Title: Human plasma lipid species across baseline, saturated-fat, monounsaturated-fat and overfeeding diets in women and men

Adult volunteers gave fasting plasma at baseline and again after a dietary intervention. The interventions were four weeks on an isocaloric diet with about 42.5% of energy from saturated fat or from monounsaturated fat, or two weeks of eating 2000 kcal a day above their estimated needs. Only women took part in the fat-type diets, while both sexes were overfed. Plasma lipids were measured by reversed-phase LC-MS in positive ion mode.

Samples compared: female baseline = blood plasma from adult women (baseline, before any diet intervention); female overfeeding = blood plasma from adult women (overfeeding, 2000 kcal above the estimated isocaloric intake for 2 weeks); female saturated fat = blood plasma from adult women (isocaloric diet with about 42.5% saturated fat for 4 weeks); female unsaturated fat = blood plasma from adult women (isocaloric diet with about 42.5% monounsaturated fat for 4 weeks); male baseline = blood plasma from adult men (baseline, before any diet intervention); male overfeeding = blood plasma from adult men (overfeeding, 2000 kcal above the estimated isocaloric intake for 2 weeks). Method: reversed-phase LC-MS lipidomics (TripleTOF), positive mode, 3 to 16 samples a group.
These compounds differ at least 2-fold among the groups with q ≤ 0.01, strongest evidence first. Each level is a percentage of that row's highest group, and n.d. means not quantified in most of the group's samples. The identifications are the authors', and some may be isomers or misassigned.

molecule	female baseline	female overfeeding	female saturated fat	female unsaturated fat	male baseline	male overfeeding
PC 29:0	23	37	100	13	14	49
PC 28:0	31	51	100	12	27	86
PC 26:0	25	24	100	7	23	54
PC 31:0	39	57	100	21	25	59
TG 40:1	29	100	64	13	45	93
TG 49:0	37	56	100	17	13	75
TG 46:3	37	11	90	14	19	100
TG 44:2	28	59	100	10	26	90
DG 35:2	49	39	78	53	13	100
TG 54:3	57	25	45	100	68	54
TG 40:0	27	43	100	17	26	57
TG 49:1	31	58	91	22	18	100
DG 35:1	51	71	100	36	14	88
PC 35:5	33	50	40	17	60	100
PC 33:1	46	69	100	40	33	92
TG 49:2	31	47	100	24	23	73
TG 56:3	70	21	65	97	100	93
TG 49:3	43	27	100	26	33	80
TG 54:4	82	32	56	100	86	80
PC 30:1	65	50	100	31	30	91
TG 49:4	50	34	86	27	34	100
PC 38:3	51	46	55	50	37	100
TG 54:2	64	31	54	100	88	70
PC 31:1	38	43	99	31	33	100
PC 30:0	61	60	100	41	43	82
TG 54:5	100	36	65	94	97	88
TG 51:3	74	37	100	61	60	86
PC 32:2	68	51	100	41	52	85
PC 38:6	88	37	75	100	51	38
PC 37:6	81	39	100	74	62	49
TG 53:4	93	40	82	70	100	74

Short saturated and odd-chain species, such as PC 28:0, PC 29:0, PC 31:0, TG 40:0, TG 49:0 and TG 49:2, peak in the saturated-fat group and are also raised after overfeeding. Odd-chain fatty acids are known markers of dairy fat intake. In contrast, TG 54:2 to 54:4 peak after the monounsaturated-fat diet. The female baseline group pools women who went on to different diets.